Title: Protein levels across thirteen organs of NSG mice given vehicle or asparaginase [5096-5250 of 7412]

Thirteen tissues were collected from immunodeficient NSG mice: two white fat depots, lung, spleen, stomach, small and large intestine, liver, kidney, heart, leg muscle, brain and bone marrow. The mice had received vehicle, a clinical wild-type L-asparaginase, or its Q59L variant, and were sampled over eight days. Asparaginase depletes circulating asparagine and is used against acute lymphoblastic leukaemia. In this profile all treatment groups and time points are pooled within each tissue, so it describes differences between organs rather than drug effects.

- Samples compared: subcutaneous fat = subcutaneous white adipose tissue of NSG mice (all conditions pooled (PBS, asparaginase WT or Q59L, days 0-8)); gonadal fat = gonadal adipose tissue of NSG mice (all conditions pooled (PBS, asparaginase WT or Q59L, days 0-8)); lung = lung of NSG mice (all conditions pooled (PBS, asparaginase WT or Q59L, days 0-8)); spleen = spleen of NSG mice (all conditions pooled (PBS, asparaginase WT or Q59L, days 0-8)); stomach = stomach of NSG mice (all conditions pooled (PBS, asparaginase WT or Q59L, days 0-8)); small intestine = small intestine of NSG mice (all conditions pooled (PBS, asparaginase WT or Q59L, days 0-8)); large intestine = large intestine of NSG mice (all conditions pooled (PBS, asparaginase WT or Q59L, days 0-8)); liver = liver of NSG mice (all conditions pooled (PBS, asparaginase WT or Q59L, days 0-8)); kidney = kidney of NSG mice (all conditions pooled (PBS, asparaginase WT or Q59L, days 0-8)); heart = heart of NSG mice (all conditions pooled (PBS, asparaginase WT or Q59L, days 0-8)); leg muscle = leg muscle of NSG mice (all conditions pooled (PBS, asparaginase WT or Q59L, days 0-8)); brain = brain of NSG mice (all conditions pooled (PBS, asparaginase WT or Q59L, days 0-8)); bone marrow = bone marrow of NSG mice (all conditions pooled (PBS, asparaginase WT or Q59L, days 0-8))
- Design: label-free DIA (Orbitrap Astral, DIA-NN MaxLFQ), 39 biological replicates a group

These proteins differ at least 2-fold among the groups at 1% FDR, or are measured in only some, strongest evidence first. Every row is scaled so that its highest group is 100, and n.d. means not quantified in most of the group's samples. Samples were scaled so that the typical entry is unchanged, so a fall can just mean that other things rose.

gene	accession	description	subcutaneous fat	gonadal fat	lung	spleen	stomach	small intestine	large intestine	liver	kidney	heart	leg muscle	brain	bone marrow
Mtr	A6H5Y3	Methionine synthase	64	62	49	100	34	39	42	49	52	66	47	41	72
Slc1a4	O35874	Neutral amino acid transporter A	n.d.	n.d.	38	n.d.	n.d.	n.d.	34	n.d.	n.d.	n.d.	n.d.	100	n.d.
Cacna1b	O55017	Voltage-dependent N-type calcium channel subunit alpha-1B	n.d.	n.d.	n.d.	n.d.	n.d.	n.d.	15	n.d.	n.d.	n.d.	n.d.	100	n.d.
Hmgb1	P63158	High mobility group protein B1	70	60	98	60	46	80	100	46	75	48	51	34	50
Mau2	Q9D2X5	MAU2 chromatid cohesion factor homolog	n.d.	n.d.	n.d.	94	32	n.d.	n.d.	n.d.	n.d.	n.d.	n.d.	33	100
Parp1	P11103	Poly [ADP-ribose] polymerase 1	49	43	56	98	64	91	81	55	44	34	45	34	100
Nat2	P50295	Arylamine N-acetyltransferase 2	37	35	34	44	52	100	64	94	89	n.d.	n.d.	n.d.	59
Vip	P32648	VIP peptides	n.d.	n.d.	n.d.	n.d.	57	n.d.	100	n.d.	n.d.	n.d.	n.d.	23	n.d.
Map4k4	P97820	Mitogen-activated protein kinase kinase kinase kinase 4	85	100	97	65	49	50	34	n.d.	51	44	n.d.	95	78
Nap1l4	Q78ZA7	Nucleosome assembly protein 1-like 4	75	82	54	37	37	34	53	49	56	97	100	67	43
Katnb1	Q8BG40	Katanin p80 WD40 repeat-containing subunit B1	46	41	32	28	51	n.d.	54	n.d.	67	n.d.	n.d.	100	35
Tcf25	Q8R3L2	Ribosome quality control complex subunit TCF25	37	53	37	37	34	39	36	100	49	n.d.	n.d.	61	35
Ubr5	Q80TP3	E3 ubiquitin-protein ligase UBR5	49	42	47	66	44	100	45	56	47	n.d.	n.d.	34	76
Ghr	P16882	Growth hormone receptor	100	91	34	n.d.	n.d.	n.d.	n.d.	50	54	n.d.	n.d.	n.d.	n.d.
Meis1	Q60954	Homeobox protein Meis1	n.d.	43	38	34	57	36	39	n.d.	n.d.	100	n.d.	40	n.d.
Nisch	Q80TM9	Nischarin	58	62	81	64	41	n.d.	34	38	49	38	n.d.	100	59
Masp2	Q91WP0	Mannan-binding lectin serine protease 2	100	70	58	58	34	n.d.	n.d.	86	82	73	n.d.	n.d.	47
Hectd1	Q69ZR2	E3 ubiquitin-protein ligase HECTD1	45	42	51	99	54	34	37	53	43	47	77	60	100
Ptcd2	Q8R3K3	Pentatricopeptide repeat-containing protein 2, mitochondrial	49	38	30	69	81	88	70	82	72	100	n.d.	80	67
Uckl1	Q91YL3	Uridine-cytidine kinase-like 1	54	55	100	75	79	34	84	45	42	63	50	85	66
Fam185a	Q7TPD2	Protein FAM185A	n.d.	n.d.	n.d.	n.d.	34	66	42	49	57	100	n.d.	93	n.d.
Tapt1	Q4VBD2	Transmembrane anterior posterior transformation protein 1	65	64	60	79	55	57	39	55	33	n.d.	100	66	68
Pogz	Q8BZH4	Pogo transposable element with ZNF domain	47	34	95	80	69	100	65	50	55	n.d.	n.d.	80	66
Hnrnpul2	Q00PI9	Heterogeneous nuclear ribonucleoprotein U-like protein 2	59	52	75	79	60	100	97	34	64	37	36	81	92
Rbm14	Q8C2Q3	RNA-binding protein 14	44	47	41	63	41	100	48	63	46	51	34	73	41
Paf1	Q8K2T8	RNA polymerase II-associated factor 1 homolog	52	57	45	48	54	89	59	100	82	34	n.d.	47	56
Evi5l	H3BKQ3	Ecotropic viral integration site 5 like	45	44	39	52	43	n.d.	34	n.d.	43	44	93	100	57
Nono	Q99K48	Non-POU domain-containing octamer-binding protein	60	59	77	74	85	84	89	42	63	39	34	74	100
Uggt1	Q6P5E4	UDP-glucose:glycoprotein glucosyltransferase 1	77	80	88	61	81	71	100	68	45	34	74	38	71
Rab29	Q91YQ1	Ras-related protein Rab-7L1	43	45	51	100	34	n.d.	38	n.d.	n.d.	n.d.	n.d.	n.d.	67
Tia1	P52912	Cytotoxic granule associated RNA binding protein TIA1	n.d.	n.d.	n.d.	65	n.d.	63	41	n.d.	n.d.	34	n.d.	45	100
Mtpn	P62774	Myotrophin	81	74	58	36	79	73	82	84	76	35	40	100	34
Sltm	Q8CH25	SAFB-like transcription modulator	36	34	60	39	39	100	54	57	54	37	48	52	41
Pwp1	Q99LL5	Periodic tryptophan protein 1 homolog	51	52	38	39	42	100	55	85	52	56	86	34	49
Thg1l	Q9CY52	Probable tRNA(His) guanylyltransferase	61	69	33	58	57	83	47	n.d.	67	100	n.d.	42	67
Arhgap23	Q69ZH9	Rho GTPase-activating protein 23	31	27	55	31	26	n.d.	24	n.d.	n.d.	n.d.	n.d.	100	25
Pja1	O55176	E3 ubiquitin-protein ligase Praja-1	n.d.	39	n.d.	n.d.	n.d.	58	29	100	53	48	n.d.	96	n.d.
Vrk2	Q8BN21	Serine/threonine-protein kinase VRK2	36	38	40	98	47	n.d.	34	42	n.d.	n.d.	n.d.	n.d.	100
Arhgef26	D3YYY8	Rho guanine nucleotide exchange factor 26	n.d.	n.d.	100	n.d.	46	53	34	n.d.	n.d.	n.d.	n.d.	40	n.d.
Lmnb2	P21619	Lamin-B2	99	80	100	34	70	42	82	95	82	71	57	74	38
Dhx16	G3X8X0	Pre-mRNA-splicing factor ATP-dependent RNA helicase DHX16	47	43	49	73	52	100	48	63	44	n.d.	n.d.	34	91
Ttc1	Q91Z38	Tetratricopeptide repeat protein 1	38	38	n.d.	39	40	87	34	78	53	96	100	71	44
Pak1ip1	Q9DCE5	p21-activated protein kinase-interacting protein 1	39	34	35	63	50	78	50	41	35	100	n.d.	36	70
Stip1	Q60864	Stress-induced-phosphoprotein 1	52	47	34	48	47	58	57	75	58	79	97	100	54
Hnrnpc	Q9Z204	Heterogeneous nuclear ribonucleoproteins C1/C2	55	50	54	100	60	70	98	81	61	48	34	65	94
Ddx46	Q569Z5	Probable ATP-dependent RNA helicase DDX46	50	49	79	97	82	87	75	88	59	34	43	50	100
Gab1	Q9QYY0	GRB2-associated-binding protein 1	86	81	75	53	69	76	64	70	91	95	91	100	34
Crocc	Q8CJ40	Rootletin	59	59	34	n.d.	38	n.d.	40	44	100	48	n.d.	54	n.d.
Rbm17	Q8JZX4	Splicing factor 45	53	50	46	63	55	100	58	89	73	34	40	54	60
Pnpo	Q91XF0	Pyridoxine-5'-phosphate oxidase	39	45	43	44	35	34	41	100	69	72	42	65	55
Heatr5b	Q8C547	HEAT repeat-containing protein 5B	43	34	81	79	88	51	63	39	59	n.d.	n.d.	100	67
Vps4a	Q8VEJ9	Vacuolar protein sorting-associated protein 4A	52	52	59	42	45	66	48	34	64	54	80	100	38
Dhrs3	O88876	Short-chain dehydrogenase/reductase 3	45	41	57	61	62	35	34	62	100	n.d.	n.d.	n.d.	n.d.
Asap2	Q7SIG6	Arf-GAP with SH3 domain, ANK repeat and PH domain-containing protein 2	38	34	86	42	71	48	47	62	43	n.d.	n.d.	100	45
Chmp7	Q8R1T1	Charged multivesicular body protein 7	42	41	42	34	37	64	35	53	43	36	44	100	45
Slc28a1	E9PXX9	Sodium/nucleoside cotransporter 1	48	45	n.d.	n.d.	n.d.	33	n.d.	n.d.	33	n.d.	n.d.	n.d.	100
Dync1i2	O88487	Cytoplasmic dynein 1 intermediate chain 2	67	70	88	56	66	78	65	34	60	100	84	59	51
Mul1	Q8VCM5	Mitochondrial ubiquitin ligase activator of NFKB 1	53	34	34	37	43	29	36	n.d.	52	100	n.d.	54	n.d.
Zcchc24	B2RVL6	Zinc finger CCHC domain-containing protein 24	76	55	71	n.d.	n.d.	n.d.	34	100	n.d.	n.d.	n.d.	43	n.d.
Rab18	P35293	Ras-related protein Rab-18	92	100	93	57	64	87	48	44	41	35	35	94	46
Dda1	Q9D9Z5	DET1- and DDB1-associated protein 1	45	41	35	46	44	100	59	53	65	n.d.	n.d.	59	37
Lsm14a	Q8K2F8	Protein LSM14 homolog A	51	66	88	35	47	100	72	78	39	71	67	64	36
Prpf38a	Q4FK66	Pre-mRNA-splicing factor 38A	47	35	59	71	55	100	69	50	42	n.d.	n.d.	55	85
Rab13	Q9DD03	Ras-related protein Rab-13	88	100	65	66	43	n.d.	41	35	35	n.d.	n.d.	41	36
Q9D9H8	Q9D9H8	Mitochondrial protein C2orf69 homolog	77	91	35	58	39	n.d.	38	84	46	71	n.d.	100	57
Fam168a	Q8BGZ2	Protein FAM168A	n.d.	35	n.d.	42	39	n.d.	n.d.	30	n.d.	62	n.d.	100	n.d.
Spryd7	Q3TFQ1	SPRY domain-containing protein 7	35	n.d.	n.d.	48	62	100	49	57	n.d.	54	n.d.	98	35
Htra1	Q9R118	Serine protease HTRA1	52	52	57	n.d.	53	n.d.	35	n.d.	100	60	n.d.	99	n.d.
Calcoco1	Q8CGU1	Calcium-binding and coiled-coil domain-containing protein 1	52	53	48	37	36	n.d.	35	38	52	84	73	100	35
Dnajb4	Q9D832	DnaJ homolog subfamily B member 4	45	50	59	72	56	55	47	46	35	100	76	47	58
Pcdh7	A2RS43	Protocadherin 7	23	37	n.d.	n.d.	43	n.d.	40	n.d.	36	42	n.d.	100	n.d.
Gpd1l	Q3ULJ0	Glycerol-3-phosphate dehydrogenase 1-like protein	45	55	42	40	86	59	56	44	55	74	63	100	35
Pcnp	Q6P8I4	PEST proteolytic signal-containing nuclear protein	60	57	53	35	47	100	67	69	79	68	70	85	39
Sacm1l	Q9EP69	Phosphatidylinositol-3-phosphatase SAC1	78	100	74	52	85	44	53	46	35	38	41	75	38
Ppm1a	P49443	Protein phosphatase 1A	77	100	38	35	41	50	54	47	41	72	65	85	38
Coq8b	Q566J8	Atypical kinase COQ8B, mitochondrial	84	100	40	36	58	69	42	45	58	35	n.d.	68	36
Abcc1	O35379	Multidrug resistance-associated protein 1	91	100	60	66	75	n.d.	62	n.d.	50	66	75	35	60
Ddx27	Q921N6	Probable ATP-dependent RNA helicase DDX27	41	46	46	100	60	62	57	60	38	n.d.	n.d.	35	89
Dnaaf10	Q8BGF3	Dynein axonemal assembly factor 10	76	82	51	67	55	100	52	86	56	88	76	35	79
Nt5dc1	Q8C5P5	5'-nucleotidase domain-containing protein 1	43	35	43	71	62	75	53	54	54	n.d.	n.d.	n.d.	100
Agfg1	Q8K2K6	Arf-GAP domain and FG repeat-containing protein 1	60	46	61	62	35	43	41	35	43	64	53	100	45
Ddx1	Q91VR5	ATP-dependent RNA helicase DDX1	45	48	41	63	59	100	78	67	68	35	41	62	57
Trp53i11	Q4QQM4	Tumor protein p53-inducible protein 11	44	35	38	73	41	n.d.	83	n.d.	n.d.	n.d.	n.d.	100	n.d.
Ddrgk1	Q80WW9	DDRGK domain-containing protein 1	72	83	100	35	73	82	62	71	51	n.d.	n.d.	61	40
Spast	Q9QYY8	Spastin	48	50	59	84	44	55	47	100	35	44	61	85	86
Trmt2a	Q8BNV1	tRNA (uracil-5-)-methyltransferase homolog A	38	38	56	96	58	69	53	51	35	n.d.	n.d.	n.d.	100
Ube2e2	Q91W82	Ubiquitin-conjugating enzyme E2 E2	35	48	42	59	56	58	58	40	43	n.d.	n.d.	100	55
Mkln1	O89050	Muskelin	47	48	36	96	35	48	38	43	50	60	73	58	100
Rbm39	Q8VH51	RNA-binding protein 39	55	47	89	87	93	93	90	87	70	35	42	65	100
C1qtnf5	Q8K479	Complement C1q tumor necrosis factor-related protein 5	65	44	51	47	29	n.d.	n.d.	n.d.	28	n.d.	n.d.	100	n.d.
Arel1	Q8CHG5	Apoptosis-resistant E3 ubiquitin protein ligase 1	35	43	n.d.	47	n.d.	100	n.d.	n.d.	n.d.	n.d.	n.d.	40	50
Ppt1	O88531	Palmitoyl-protein thioesterase 1	74	77	64	71	57	100	58	50	46	64	n.d.	68	35
Wdr44	Q6NVE8	WD repeat-containing protein 44	45	43	49	48	41	52	53	40	35	44	57	100	51
Mphosph10	Q810V0	U3 small nucleolar ribonucleoprotein protein MPP10	51	43	38	41	49	97	71	100	68	n.d.	76	35	n.d.
Gna12	P27600	Guanine nucleotide-binding protein subunit alpha-12	55	55	89	90	54	47	35	n.d.	50	67	n.d.	100	58
Ddx6	P54823	Probable ATP-dependent RNA helicase DDX6	46	50	68	86	69	60	66	53	46	35	55	78	100
Abcf1	Q6P542	ATP-binding cassette sub-family F member 1	56	61	64	88	70	93	57	96	51	35	44	38	100
Rpp30	O88796	Ribonuclease P protein subunit p30	49	38	63	86	80	68	81	50	41	35	35	36	100
Polr2g	P62488	DNA-directed RNA polymerase II subunit RPB7	49	52	47	81	54	75	57	38	40	35	n.d.	40	100
Chd4	Q6PDQ2	Chromodomain-helicase-DNA-binding protein 4	46	46	68	84	63	95	63	47	51	36	35	42	100
Med23	Q80YQ2	Mediator of RNA polymerase II transcription subunit 23	n.d.	n.d.	62	100	55	55	53	n.d.	38	n.d.	n.d.	35	82
Inpp5k	Q8C5L6	Inositol polyphosphate 5-phosphatase K	67	100	60	45	38	n.d.	39	n.d.	35	40	n.d.	44	44
Cog7	Q3UM29	Conserved oligomeric Golgi complex subunit 7	47	56	83	91	100	35	98	46	44	78	n.d.	62	79
Fars2	Q99M01	Phenylalanine--tRNA ligase, mitochondrial	55	61	35	38	76	57	46	69	79	100	58	36	41
Gng10	Q9CXP8	Guanine nucleotide-binding protein G(I)/G(S)/G(O) subunit gamma-10	50	54	100	47	42	44	35	n.d.	n.d.	n.d.	n.d.	68	n.d.
Dars1	Q922B2	Aspartate--tRNA ligase, cytoplasmic	41	45	46	71	46	36	42	64	44	35	47	42	100
Ube2h	P62257	Ubiquitin-conjugating enzyme E2 H	98	100	46	76	43	35	58	65	44	n.d.	38	37	92
Tsen54	Q8C2A2	tRNA-splicing endonuclease subunit Sen54	47	32	43	62	47	100	64	59	56	n.d.	n.d.	n.d.	51
Prkd1	Q62101	Serine/threonine-protein kinase D1	39	48	100	n.d.	n.d.	n.d.	n.d.	n.d.	n.d.	n.d.	n.d.	28	n.d.
Stx8	O88983	Syntaxin-8	78	80	100	56	62	n.d.	50	49	46	35	62	65	62
Cpeb4	Q7TN98	Cytoplasmic polyadenylation element-binding protein 4	36	37	62	45	56	n.d.	46	65	74	100	89	99	35
Srpx	Q9R0M3	Sushi-repeat-containing protein SRPX	100	n.d.	19	n.d.	44	n.d.	n.d.	n.d.	n.d.	n.d.	n.d.	n.d.	n.d.
Zranb2	Q9R020	Zinc finger Ran-binding domain-containing protein 2	56	50	35	n.d.	42	74	48	100	91	55	n.d.	67	39
Khsrp	Q3U0V1	Far upstream element-binding protein 2	53	48	51	66	48	68	86	100	88	39	35	64	71
Myo9b	Q9QY06	Unconventional myosin-IXb	43	50	66	100	47	57	35	52	43	n.d.	n.d.	38	87
Eprs1	Q8CGC7	Bifunctional glutamate/proline--tRNA ligase	43	47	53	86	67	43	67	64	50	35	52	38	100
Znf592	Q8BHZ4	Zinc finger protein 592	33	n.d.	45	100	37	59	39	53	n.d.	n.d.	n.d.	32	77
Ube3c	Q80U95	Ubiquitin-protein ligase E3C	44	44	54	62	57	55	49	41	35	50	n.d.	100	58
Yipf3	Q3UDR8	Protein YIPF3	50	54	43	40	96	100	100	47	46	n.d.	n.d.	35	55
Bcar1	Q61140	Breast cancer anti-estrogen resistance protein 1	45	57	52	38	43	100	61	56	69	n.d.	n.d.	75	35
Dnajc24	Q91ZF0	DnaJ homolog subfamily C member 24	97	100	44	39	35	n.d.	46	92	65	95	69	67	49
Flad1	Q8R123	FAD synthase	60	59	35	49	43	66	38	100	73	75	n.d.	78	53
Mbd2	Q9Z2E1	Methyl-CpG-binding domain protein 2	81	61	81	64	80	46	100	74	63	62	n.d.	35	64
Kcnq1	P97414	Potassium voltage-gated channel subfamily KQT member 1	n.d.	n.d.	n.d.	n.d.	100	n.d.	25	n.d.	n.d.	n.d.	n.d.	n.d.	n.d.
Aarsd1	Q3THG9	Alanyl-tRNA editing protein Aarsd1	51	54	36	50	52	n.d.	48	68	63	35	100	59	46
Dcakd	Q8BHC4	Dephospho-CoA kinase domain-containing protein	76	78	70	45	79	45	57	79	38	100	43	83	35
Zc3h18	Q0P678	Zinc finger CCCH domain-containing protein 18	45	46	50	42	39	100	65	100	90	35	n.d.	42	36
Trappc1	Q5NCF2	Trafficking protein particle complex subunit 1	88	100	57	35	66	52	69	70	90	77	46	95	37
Kif3b	Q61771	Kinesin-like protein KIF3B	53	50	46	45	35	47	38	38	51	n.d.	n.d.	100	45
Mpzl2	O70255	Myelin protein zero-like protein 2	n.d.	29	n.d.	n.d.	100	65	53	47	n.d.	n.d.	n.d.	n.d.	n.d.
Aamp	Q3TJ22	Angio-associated migratory cell protein	63	70	35	49	41	100	44	73	69	54	77	51	47
Lemd3	Q9WU40	Inner nuclear membrane protein Man1	38	35	63	56	54	60	56	100	48	37	n.d.	62	49
Hexim1	Q8R409	Protein HEXIM1	80	65	59	38	46	58	65	64	100	53	51	59	35
Pih1d1	Q9CQJ2	PIH1 domain-containing protein 1	52	64	35	64	35	92	50	100	58	45	53	57	78
Eif4a3	Q91VC3	Eukaryotic initiation factor 4A-III	52	51	64	71	64	100	79	49	49	43	35	51	90
Pfdn6	Q03958	Prefoldin subunit 6	61	52	39	35	49	61	56	88	100	79	83	80	38
Smad2	Q62432	Mothers against decapentaplegic homolog 2	61	61	93	100	89	35	75	39	69	n.d.	n.d.	61	81
Slk	O54988	STE20-like serine/threonine-protein kinase	41	40	100	53	68	40	50	39	48	37	35	50	67
Tbc1d1	Q60949	TBC1 domain family member 1	44	43	63	65	67	45	48	n.d.	100	n.d.	55	35	51
Nos1	Q9Z0J4	Nitric oxide synthase 1	n.d.	n.d.	n.d.	n.d.	35	44	68	n.d.	n.d.	n.d.	87	100	n.d.
Smcr8	Q3UMB5	Guanine nucleotide exchange protein SMCR8	57	58	40	43	32	44	36	42	40	69	60	100	39
Oat	P29758	Ornithine aminotransferase, mitochondrial	44	35	74	46	50	58	98	69	54	100	52	37	42
Cdk11b	P24788	Cyclin-dependent kinase 11B	51	51	55	72	51	79	73	56	49	35	n.d.	50	100
Cfdp1	O88271	Craniofacial development protein 1	74	57	55	51	64	86	79	100	80	45	35	71	37
Diaph2	O70566	Protein diaphanous homolog 2	58	58	100	53	79	43	50	35	37	41	n.d.	44	46
Glg1	Q61543	Golgi apparatus protein 1	44	56	85	67	84	65	100	35	59	46	54	68	87
Psmc2	P46471	26S proteasome regulatory subunit 7	60	71	71	74	63	35	61	98	60	71	100	65	70
Wars2	Q9CYK1	Tryptophan--tRNA ligase, mitochondrial	49	52	57	38	70	78	72	51	100	67	55	91	35
Selenof	Q9ERR7	Selenoprotein F	52	39	n.d.	88	45	n.d.	30	35	n.d.	n.d.	100	51	98
Efr3a	Q8BG67	Protein EFR3 homolog A	69	100	98	85	59	58	42	35	50	52	n.d.	66	66
Cldnd1	Q9CQX5	Claudin domain-containing protein 1	37	35	52	38	58	n.d.	50	n.d.	n.d.	n.d.	n.d.	100	n.d.
Mmgt1	Q8K273	ER membrane protein complex subunit 5	85	100	58	39	75	90	46	39	70	36	n.d.	55	35
Ube2k	P61087	Ubiquitin-conjugating enzyme E2 K	64	75	36	73	59	35	50	60	55	64	100	66	96
Vps18	Q8R307	Vacuolar protein sorting-associated protein 18 homolog	71	68	86	80	59	35	56	49	74	n.d.	n.d.	100	79
Q91WE4	Q91WE4	UPF0729 protein C18orf32 homolog	n.d.	n.d.	19	n.d.	16	n.d.	n.d.	n.d.	n.d.	n.d.	n.d.	100	n.d.